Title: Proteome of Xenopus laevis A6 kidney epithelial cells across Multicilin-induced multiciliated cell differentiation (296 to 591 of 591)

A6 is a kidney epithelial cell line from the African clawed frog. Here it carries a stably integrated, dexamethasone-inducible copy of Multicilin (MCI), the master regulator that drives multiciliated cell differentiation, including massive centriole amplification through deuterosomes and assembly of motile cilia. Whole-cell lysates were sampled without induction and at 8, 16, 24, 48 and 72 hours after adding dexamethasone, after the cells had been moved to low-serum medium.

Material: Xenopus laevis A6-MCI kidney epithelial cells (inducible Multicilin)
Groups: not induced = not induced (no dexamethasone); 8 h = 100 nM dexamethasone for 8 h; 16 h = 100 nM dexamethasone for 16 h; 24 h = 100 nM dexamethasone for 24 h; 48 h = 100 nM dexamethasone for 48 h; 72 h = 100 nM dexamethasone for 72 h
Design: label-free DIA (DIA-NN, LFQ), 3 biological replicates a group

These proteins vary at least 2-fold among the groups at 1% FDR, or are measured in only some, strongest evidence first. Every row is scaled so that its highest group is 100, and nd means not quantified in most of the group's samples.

gene_name,description,not induced,8 h,16 h,24 h,48 h,72 h
pdcd4.L,Programmed cell death protein 4,97,89,36,41,76,100
lmcd1.L,LIM and cysteine-rich domains protein 1,100,82,72,53,32,20
add1.L,Alpha-adducin isoform X1,100,87,89,75,47,35
hk1.L,hexokinase,53,47,53,54,76,100
dock9.L,Dedicator of cytokinesis 9 L homeolog isoform X1,45,47,41,39,76,100
serpine2.L,Protease nexin-1,55,55,36,37,100,93
dnai4,Dynein axonemal intermediate chain 4,nd,nd,nd,36,100,74
syn1.L,Synapsin-1 isoform X1,95,100,91,79,61,47
gyg1.S,Glycogenin 1 S homeolog isoform X1,100,40,68,90,92,85
c-answer.L,Uncharacterized protein c-answer.L,64,100,54,42,46,39
h4c4.L,Histone H4,23,19,15,34,100,70
atp1a1.S,Sodium/potassium-transporting ATPase subunit alpha,49,100,74,59,52,42
LOC108717228,Cytochrome P450 2K6,39,45,57,53,100,85
cd38.L,ADP-ribosyl cyclase/cyclic ADP-ribose hydrolase,100,86,71,63,44,42
rbl2.L,Retinoblastoma-like protein 2 isoform X1,41,37,nd,38,100,78
proser2.S,Proline and serine-rich protein 2,72,65,47,47,100,92
vim1,Vimentin-1/2,100,99,84,83,76,45
hebp1,Heme-binding protein 1,42,41,44,62,100,91
heatr6,HEAT repeat-containing protein 6,46,42,49,72,100,99
c11orf68.L,UPF0696 protein C11orf68 homolog,46,49,52,57,79,100
plk1.L,Serine/threonine-protein kinase PLK,nd,nd,27,100,56,32
fdxr.L,"NADPH:adrenodoxin oxidoreductase, mitochondrial",50,51,56,64,99,100
ruvbl1.L,RuvB-like helicase,44,38,52,64,93,100
dnai7.L,Dynein axonemal intermediate chain 7,nd,nd,nd,33,78,100
zmcm3,Zygotic DNA replication licensing factor mcm3,100,89,76,76,58,41
lrp1.L,low-density lipoprotein receptor-related protein 1-like,71,50,69,100,50,33
prss23.S,Serine protease 23,93,100,33,34,76,67
rab24.L,MGC85288 protein,31,50,54,56,92,100
rcan3.L,Calcipressin-3,48,43,51,48,91,100
pmfbp1.L,Polyamine-modulated factor 1-binding protein 1 isoform X1,nd,nd,28,94,90,100
LOC108718623,Epiplakin-like,100,92,63,62,35,39
golm1.S,Golgi membrane protein 1 isoform X1,41,43,55,64,100,99
LOC108699905,G-protein-signaling modulator 1 isoform X1,36,35,35,37,92,100
bbs4.S,Bardet-Biedl syndrome 4 protein homolog,nd,28,22,30,76,100
epha2.L,receptor protein-tyrosine kinase,58,40,100,81,68,91
igsf3,Immunoglobulin superfamily member 3,61,43,78,100,41,45
gpsm1.L,G-protein-signaling modulator 1 isoform X1,50,46,68,83,98,100
bcl2l10.L,Anti-apoptotic protein NR13,45,68,100,87,68,87
LOC108700795,Leucine-rich repeat-containing protein 46 isoform X1,nd,nd,nd,39,86,100
LOC108696922,Serine protease inhibitor swm-1,94,100,46,31,75,94
sh3bp4-b,SH3 domain-binding protein 4-B,100,89,69,59,50,62
cfap45.S,Cilia- and flagella-associated protein 45,nd,nd,nd,35,100,71
LOC108707797,Cilia- and flagella-associated protein 91,nd,nd,25,55,100,66
ocln.L,Occludin,91,100,78,68,55,38
cobll1.L,Cordon-bleu protein-like 1 isoform X1,44,56,63,68,98,100
spag9.L,C-Jun-amino-terminal kinase-interacting protein 4 isoform X1,100,94,83,73,42,49
lrguk.L,Leucine-rich repeat and guanylate kinase domain-containing protein,nd,nd,38,44,100,95
LOC108712533,EF-hand calcium-binding domain-containing protein 6,nd,nd,nd,35,96,100
LOC108711189,SRSF protein kinase 2 isoform X1,40,51,53,74,99,100
fgfbp1.S,Fibroblast growth factor binding protein 1 S homeolog precursor,43,nd,nd,26,34,100
itgb4.S,Integrin beta,40,36,78,100,39,38
clip1.L,CAP-Gly domain-containing linker protein 1 isoform X1,53,49,52,54,87,100
hagh.L,Hydroxyacylglutathione hydrolase L homeolog isoform X1,46,41,42,45,97,100
rrbp1.S,Ribosome binding protein 1 S homeolog isoform X1,100,100,99,83,65,49
LOC108717095,PAS domain-containing serine/threonine-protein kinase isoform X1,38,50,44,53,100,87
igfbp1.S,Insulin-like growth factor-binding protein 1,25,23,90,71,41,100
slc6a14.2.L,MGC81479 protein,65,100,84,73,45,35
c18orf32.L,UPF0729 protein C18orf32 homolog,52,41,52,47,84,100
LOC108712768,DNA-binding protein RFX2 isoform X1,nd,27,65,98,100,71
spag6.L,MGC130870 protein,nd,nd,nd,30,85,100
LOC414539,Kunitz-type serine protease inhibitor,100,99,47,37,50,49
btn2a1.S,Butyrophilin subfamily 2 member A1 S homeolog precursor,100,96,78,67,54,46
baiap2l1.S,MGC68822 protein,44,45,60,69,100,77
LOC108706811,Signal-transducing adaptor protein 2,100,83,66,53,53,46
deup1.L,Deuterosome assembly protein 1,nd,nd,51,100,22,nd
krt19.L,Keratin 19 L homeolog isoform X1,43,42,52,65,93,100
rsph3.L,LOC100158369 protein,nd,nd,nd,25,100,49
mdm1.L,Nuclear protein MDM1,nd,nd,27,40,100,97
nme6.L,Nucleoside diphosphate kinase,46,51,59,73,100,97
lama5.L,Laminin subunit alpha-5 isoform X1,100,59,81,61,59,47
sorl1.L,Sortilin-related receptor,45,71,75,81,100,28
asns.L,Asparagine synthetase [glutamine-hydrolyzing],48,48,46,57,94,100
LOC108716695,Sulfotransferase,nd,nd,44,49,73,100
sptlc3.S,MGC130979 protein,34,35,44,53,100,63
bmp7.1.L,Bmp7 protein,83,100,71,43,72,71
svil.L,Supervillin isoform X1,100,83,79,64,48,41
rbms2.L,"RNA-binding motif, single-stranded-interacting protein 2 isoform X1",50,34,44,55,70,100
hmgcs1.S,Hydroxymethylglutaryl-CoA synthase,54,nd,nd,36,29,100
asf1ab,Histone chaperone asf1a-B,52,40,70,100,58,32
nme4.S,Nucleoside diphosphate kinase,38,40,47,58,79,100
trim29.L,MGC53484 protein,nd,nd,22,74,100,59
col17a1.L,Collagen alpha-1(XVII) chain isoform X1,92,74,70,100,38,38
junb.L,Jun B proto-oncogene L homeolog,50,nd,100,41,36,52
rb1.S,Retinoblastoma-associated protein isoform X1,65,65,74,100,54,41
LOC108705424,Uncharacterized protein LOC108705424 isoform X1,nd,nd,nd,29,100,91
wrap73.L,MGC85022 protein,nd,nd,35,100,58,35
LOC108695691,Cilia- and flagella-associated protein 58,nd,nd,32,46,100,59
LOC108703381,Mitochondrial import inner membrane translocase subunit TIM23,44,44,76,100,52,56
irf7.L,Interferon regulatory factor 3,100,84,67,53,49,62
parp14,Protein mono-ADP-ribosyltransferase PARP14,100,88,51,36,nd,nd
pof1b.L,Protein POF1B isoform X1,40,52,48,57,100,63
LOC108701278,"alpha-1,6-mannosyl-glycoprotein 6-beta-N-acetylglucosaminyltransferase",28,100,87,45,nd,nd
cyp4b1.5.L,LOC100036876 protein,51,49,46,70,100,99
mcm7-b,DNA replication licensing factor mcm7-B,100,93,79,85,57,42
MGC68456,MGC68456 protein,92,100,88,67,58,39
ar.L,Androgen receptor,100,95,56,47,71,95
coa7-b,Cytochrome c oxidase assembly factor 7B,39,44,58,72,99,100
eps8l2.S,Epidermal growth factor receptor kinase substrate 8-like protein 2,44,47,46,47,100,80
h2ax.L,Histone H2A,38,30,23,51,100,97
dhcr7.L,7-dehydrocholesterol reductase L homeolog isoform X1,100,89,74,68,41,48
ubap2.L,MGC132149 protein,53,48,60,70,100,97
bcam.L,Basal cell adhesion molecule (Lutheran blood group) L homeolog precursor,100,80,65,68,48,47
hydin.S,Hydrocephalus-inducing protein homolog,nd,nd,nd,26,92,100
cldn3.L,Claudin,54,100,59,53,47,59
rrp1b.L,MGC53743 protein,68,64,81,100,58,48
LOC108713720,Uncharacterized protein C11orf16 homolog,nd,nd,nd,29,100,75
LOC108704680,Mucin-2,49,45,41,65,70,100
LOC108717227,Cytochrome P450 2K4,29,53,100,75,89,60
MGC82327,Glutathione S-transferase omega,50,46,47,50,77,100
slc7a8.L,Slc7a8-prov protein,93,100,98,85,71,49
ptk2b.L,non-specific protein-tyrosine kinase,51,50,55,76,100,72
pola2.L,DNA polymerase alpha subunit B,100,87,60,70,48,32
tmc6.L,Transmembrane channel-like protein,99,100,78,70,54,46
saraf,Store-operated calcium entry-associated regulatory factor,45,48,57,75,100,85
XB5768883.L,MGC86492 protein isoform X1,81,64,100,64,66,32
ssh1.L,protein-serine/threonine phosphatase,100,94,73,56,nd,36
LOC108711733,A.superbus venom factor 1,85,100,99,79,48,49
b4galnt1.L,"Beta-1,4 N-acetylgalactosaminyltransferase",48,89,100,76,56,38
ppid.L,Peptidyl-prolyl cis-trans isomerase D,49,54,62,77,83,100
ctss.S,Cathepsin S,91,100,70,56,50,42
rufy2.S,RUN and FYVE domain-containing protein 2,52,52,50,56,96,100
fth1-b,Ferritin heavy chain B,41,91,100,46,33,nd
mthfd2.L,methenyltetrahydrofolate cyclohydrolase,34,nd,78,100,76,51
trank1.L,TPR and ankyrin repeat-containing protein 1 isoform X1,67,68,52,46,74,100
plat.L,t-plasminogen activator,50,29,36,38,100,83
pdgfrb.S,receptor protein-tyrosine kinase,100,73,nd,nd,23,28
lmcd1.S,LIM and cysteine-rich domains protein 1,100,90,80,59,47,34
rbpms.L,RNA binding protein with multiple splicing L homeolog isoform X1,100,100,81,55,56,43
akap1.S,"A-kinase anchor protein 1, mitochondrial",48,43,72,100,66,45
rnaseh2c.L,Ribonuclease H2 subunit C,95,100,87,82,61,49
kif9.S,Kinesin-like protein,20,85,96,78,100,59
lgals2.L,Galectin,83,86,100,93,63,45
h2a.zl1,Histone H2A.Z-like,46,45,34,62,99,100
znf585a.L,Gastrula zinc finger protein XlCGF48.2 isoform X1,50,55,59,74,87,100
ldlr-b,Low-density lipoprotein receptor 2,45,nd,39,56,63,100
LOC108701610,C-Jun-amino-terminal kinase-interacting protein 3 isoform X1,100,88,72,47,46,30
clpx.S,"ATP-dependent Clp protease ATP-binding subunit clpX-like, mitochondrial isoform X1",48,43,51,56,100,84
cd44.S,CD44 antigen,nd,nd,51,43,100,85
cxcl2.S,Multifunctional fusion protein,85,57,39,32,99,100
rnaseh2a.L,Ribonuclease,100,99,77,83,62,39
clic3.S,Chloride intracellular channel protein 3 isoform X1,73,90,100,76,67,31
macroh2a2.L,Core histone macro-H2A,46,48,37,61,96,100
adam9.L,ADAM metallopeptidase domain 9 L homeolog,100,85,61,60,46,64
acsbg2.S,Long-chain-fatty-acid--CoA ligase ACSBG2-like isoform X1,100,43,nd,33,30,65
ttc23l.L,Tetratricopeptide repeat protein 23-like isoform X1,nd,nd,42,39,78,100
LOC108701257,Coiled-coil domain-containing protein 14 isoform X1,nd,nd,46,100,81,65
LOC108719503,Uncharacterized protein LOC108719503,100,89,86,64,47,50
LOC108707914,Filamin A-interacting protein 1-like isoform X3,100,76,58,39,50,58
cfap100.L,Cilia- and flagella-associated protein 100,nd,nd,nd,44,100,73
MGC82347,Cathepsin D,99,100,84,76,56,49
LOC108714191,PDZ domain-containing protein GIPC1 isoform X1,35,58,47,60,73,100
mcm5-b,DNA replication licensing factor mcm5-B,91,100,77,80,59,41
LOC108718477,A-kinase anchor protein 9 isoform X1,43,47,50,56,82,100
macroh2a2.S,Core histone macro-H2A,46,54,39,62,98,100
pcdh1.L,Protocadherin-1 isoform X1,89,79,94,100,77,46
LOC108706611,Microtubule-associated tumor suppressor 1 homolog,86,100,90,79,42,44
nek1.L,Serine/threonine-protein kinase Nek1 isoform X3,40,47,38,57,76,100
LOC108719383,Fibrocystin-L,nd,nd,nd,nd,47,100
slc44a2.S,Choline transporter-like protein,95,100,89,84,71,48
piezo1.S,Piezo-type mechanosensitive ion channel component 1 isoform X1,93,100,87,77,47,46
trip13.L,Pachytene checkpoint protein 2 homolog,100,91,73,69,52,41
h2az2,Histone H2A.V,31,40,31,57,94,100
ccnd2,G1/S-specific cyclin-D2,100,47,67,98,40,37
cd63.S,Tetraspanin,100,85,69,64,50,54
nrm,Nurim,100,92,77,95,45,56
LOC108698037,Ras-related protein Rab-28 isoform X1,87,86,92,33,91,100
LOC108707815,Cystatin-A isoform X1,45,41,52,78,100,73
etnk1.L,Ethanolamine kinase 1 isoform X1,54,46,41,47,57,100
cacybp.L,Calcyclin-binding protein,47,49,44,46,90,100
rrm2b.S,MGC52676 protein,100,57,25,30,36,nd
igfbp5,Insulin-like growth factor-binding protein 5,100,37,55,30,48,44
gtpbp1,GTP-binding protein 1,54,50,52,59,100,85
gas8.S,Dynein regulatory complex subunit 4,nd,nd,nd,25,100,77
rsph14.L,Radial spoke head 14 homolog,nd,nd,nd,45,100,55
LOC108704164,CD109 antigen isoform X1,44,36,46,100,41,30
crip1.L,Cysteine-rich intestinal protein 1,36,39,47,52,100,98
tbcb.L,MGC81145 protein,58,54,41,67,100,94
ppp2r3c.L,Serine/threonine-protein phosphatase 2A regulatory subunit B'' subunit gamma isoform X1,39,nd,56,65,100,85
gltp-a,Glycolipid transfer protein A,100,82,67,62,45,49
fth1.1.L,Ferritin,75,100,97,77,59,47
fen1-a,Flap endonuclease 1-A,100,84,71,81,52,37
fgd4.L,"FYVE, RhoGEF and PH domain-containing protein 4 isoform X1",48,51,46,49,88,100
rcc1.S,Regulator of chromosome condensation isoform X1,39,32,29,56,100,100
rab34.L,Ras-related protein Rab-34 isoform X1,36,78,58,77,93,100
epcam.S,Epithelial cell adhesion molecule S homeolog,100,79,50,51,43,53
cep41-b,Centrosomal protein of 41 kDa B,33,66,71,57,100,90
larp4.L,LOC100037046 protein,55,36,57,79,100,72
septin6.S,Septin,100,93,94,79,53,46
trpt1.L,2'-phosphotransferase,48,51,nd,55,86,100
rabl2b.L,MGC83481 protein,nd,nd,nd,33,100,93
mcm5-a,DNA replication licensing factor mcm5-A,100,93,84,85,53,45
f3.S,Tissue factor,100,59,48,57,56,42
LOC108696896,Uncharacterized protein LOC108696896 isoform X1,94,100,92,85,32,nd
LOC108702973,Cordon-bleu protein-like 1 isoform X1,45,100,93,79,99,84
tspan8.L,Tetraspanin,55,59,55,44,90,100
ndrg2.L,Protein NDRG2,76,87,100,91,71,46
LOC108706615,Sorbin and SH3 domain-containing protein 2 isoform X6,51,50,46,50,83,100
snx8.L,Sorting nexin-8,100,89,75,71,47,42
ccdc170.L,Coiled-coil domain-containing protein 170,nd,nd,nd,38,100,72
nsmaf.L,Protein FAN isoform X1,94,100,89,87,59,49
slc25a22l.L,Mitochondrial glutamate carrier 1,33,nd,40,91,100,98
f11r.S,Junctional adhesion molecule A,82,100,76,64,66,49
frmd8,FERM domain-containing protein 8,100,75,66,55,51,37
eif2ak3.S,Eukaryotic translation initiation factor 2-alpha kinase 3 isoform X1,100,92,74,72,51,49
n4bp3-a,NEDD4-binding protein 3-A,100,77,53,44,82,52
pibf1.S,Progesterone immunomodulatory binding factor 1 S homeolog isoform X1,nd,nd,46,100,75,72
rnaseh2b,Ribonuclease H2 subunit B,100,94,79,78,61,44
LOC108701082,Interleukin-17D,100,72,69,90,41,35
ccp110.L,Centriolar coiled-coil protein of 110 kDa,nd,nd,nd,50,100,80
arl3.L,ADP-ribosylation factor-like protein 3,31,32,43,40,59,100
fads1.S,Acyl-CoA (8-3)-desaturase,100,69,58,50,39,66
LOC108711324,Leucine-rich repeat-containing protein DDB_G0290503,nd,nd,82,45,100,86
LOC108695958,Rootletin isoform X1,nd,51,nd,46,77,100
scpep1.L,Carboxypeptidase,100,66,52,45,32,51
LOC108710822,Synaptopodin isoform X1,97,100,67,63,55,48
rrbp1.L,Ribosome-binding protein 1 isoform X1,89,95,100,72,60,47
aplp2.L,Amyloid beta (A4) precursor-like protein 2 L homeolog isoform X1,74,100,67,43,67,75
lgals9b.L,Galectin-9B isoform X2,100,88,88,73,49,68
gopc.S,Golgi-associated PDZ and coiled-coil motif-containing protein isoform X1,66,50,50,53,89,100
top2a.L,DNA topoisomerase 2,59,41,50,100,76,45
cep70.L,Centrosomal protein of 70 kDa,nd,nd,47,83,95,100
cxcl14.L,Chemokine (C-X-C motif) ligand 14 L homeolog precursor,55,81,100,89,35,47
dennd3.L,DENN domain-containing protein 3 isoform X1,nd,47,61,76,100,96
LOC108706532,Coiled-coil domain-containing protein 96,nd,nd,nd,45,100,58
plekha4.L,Pleckstrin homology domain-containing family A member 7 isoform X1,100,86,81,82,78,45
glipr2.L,GLI pathogenesis-related 2 L homeolog isoform X1,92,100,87,86,55,49
tgfbi.L,LOC495971 protein,92,100,41,72,93,58
sh2b2.L,SH2B adapter protein 2 isoform X1,92,100,89,77,69,45
smc4,Structural maintenance of chromosomes protein 4,100,92,72,77,64,48
acp5.L,Tartrate-resistant acid phosphatase type 5,100,94,78,60,41,57
cyp51a1.S,Cytochrome P450 family 51 subfamily A member 1 S homeolog,100,96,59,56,44,66
palld.L,Palladin isoform X1,100,90,63,51,32,nd
mecp2.S,Methyl-CpG-binding protein 2,53,48,60,50,77,100
tns1.L,Tensin isoform X1,81,100,92,73,53,46
ddx21-b,Nucleolar RNA helicase 2-B,64,70,90,100,65,49
epb41l3.L,Erythrocyte membrane protein band 4.1-like 3 L homeolog isoform X1,88,100,81,69,43,nd
XB5953480.S,Uncharacterized protein LOC108707333,100,91,64,63,37,32
cfap53.L,Cilia- and flagella-associated protein 53 isoform X1,53,nd,nd,33,100,70
iqcb1.L,IQ motif containing B1 L homeolog,nd,nd,nd,46,100,64
gyg1.L,Glycogenin 1,100,44,66,85,83,78
timp-1.S,Metalloproteinase inhibitor 1,91,100,100,49,52,48
ribc1.S,LOC495993 protein,nd,nd,nd,48,100,67
ipmk.L,Kinase,66,98,100,86,65,47
gas7.L,Gas7 protein,95,91,100,87,59,48
scube1.S,"Signal peptide, CUB and EGF-like domain-containing protein 1 isoform X1",100,77,51,45,nd,nd
hapln3.S,Hyaluronan and proteoglycan link protein 3,35,58,100,77,nd,50
brox.S,BRO1 domain-containing protein BROX,100,80,72,65,51,45
casp10.L,Caspase 10 L homeolog,100,91,68,72,64,49
clic5.S,Chloride intracellular channel protein,64,100,59,39,nd,nd
hspg2.L,Basement membrane-specific heparan sulfate proteoglycan core protein isoform X1,78,90,65,46,100,63
smc6,Structural maintenance of chromosomes protein 6,100,94,77,83,62,48
XB5815362.S,"Provisional ortholog of cytochrome P450, family 2, subfamily j, polypeptide 6 S homeolog isoform X1",48,72,100,96,90,80
ifngr1.S,Interferon gamma receptor 1,100,78,71,65,48,60
akap7.L,A-kinase anchoring protein 7 L homeolog isoform X1,43,43,56,61,73,100
tpbg.S,Trophoblast glycoprotein,100,87,86,63,37,nd
add1.S,Adducin 1 S homeolog isoform X1,100,94,82,74,61,45
acss2.2.L,Acetyl-coenzyme A synthetase,81,61,38,37,41,100
LOC108703558,Kinesin-like protein KIF1C,86,99,100,79,68,46
syne3.L,Nesprin-3 isoform X1,100,91,85,86,43,49
hkdc1.S,hexokinase,41,41,75,100,47,76
pdlim4.L,PDZ and LIM domain 4 L homeolog,50,52,68,54,100,99
cep350.L,Centrosome-associated protein 350 isoform X1,nd,49,53,73,100,90
agpat2.S,1-acyl-sn-glycerol-3-phosphate acyltransferase,48,61,68,72,87,100
abhd4.L,(Lyso)-N-acylphosphatidylethanolamine lipase isoform X1,50,44,47,46,61,100
plk4.S,Serine/threonine-protein kinase PLK,nd,nd,45,100,nd,nd
LOC108696525,Agrin,84,100,65,57,83,40
LOC108716080,Echinoderm microtubule-associated protein-like 6 isoform X1,nd,nd,nd,48,81,100
bbs1.L,Bardet-Biedl syndrome 1 protein isoform X1,48,nd,54,49,76,100
myo9b.S,Unconventional myosin-IXb isoform X1,100,86,71,84,57,45
LOC108718411,"NAD kinase 2, mitochondrial",45,57,70,74,69,100
prss16.L,MGC85068 protein,88,69,100,80,99,46
LOC108717011,TRAF2 and NCK-interacting protein kinase isoform X1,99,100,73,85,55,45
pkp3.L,Pkp3-prov protein,48,47,72,100,90,71
cryl1.L,Crystallin lambda 1 L homeolog,nd,nd,39,nd,72,100
golm1.L,Golgi membrane protein 1 L homeolog,63,49,52,66,100,86
LOC398339,Oocyte Zinc finger protein XlCOF29 isoform X1,nd,nd,43,100,53,38
itga2b.2.L,"Integrin, alpha 2b (Platelet glycoprotein IIb of IIb/IIIa complex, antigen CD41), gene 2 L homeolog precursor",88,100,86,68,52,37
lipa.L,Lipase,100,80,67,58,48,76
mcm2.S,DNA replication licensing factor MCM2,100,84,72,75,57,41
lmnb1.L,Lamin B1 L homeolog,100,87,84,94,48,67
kdelr2,ER lumen protein-retaining receptor 2,100,59,72,73,38,92
gbp1.L,Gbp2 protein,91,94,100,84,61,45
cib1.S,LOC495358 protein,86,100,63,63,55,42
odf3.S,MGC52968 protein,nd,nd,46,52,100,87
LOC108702080,Kinesin-like protein,46,nd,70,53,100,97
timm9.S,Mitochondrial import inner membrane translocase subunit,41,47,64,65,94,100
oat.S,Ornithine aminotransferase,55,46,44,66,87,100
XB5780651.S,Uncharacterized protein XB5780651.S,51,54,42,51,66,100
cdc42ep4.S,MGC81381 protein,100,83,66,47,72,81
pof1b.S,"POF1B, actin binding protein S homeolog",nd,49,49,63,100,87
LOC108705403,Anthrax toxin receptor,100,74,86,45,nd,nd
LOC108719676,Adseverin,92,100,84,75,55,45
atf7ip.S,Activating transcription factor 7-interacting protein 1 isoform X1,76,100,77,61,84,47
lmnb1.S,Lamin-B1.S,100,98,82,97,49,69
LOC108703926,Sulfotransferase,100,88,72,66,61,47
mfge8.S,Milk Fat globule-EGF factor 8 protein S homeolog isoform X1,77,100,64,64,59,49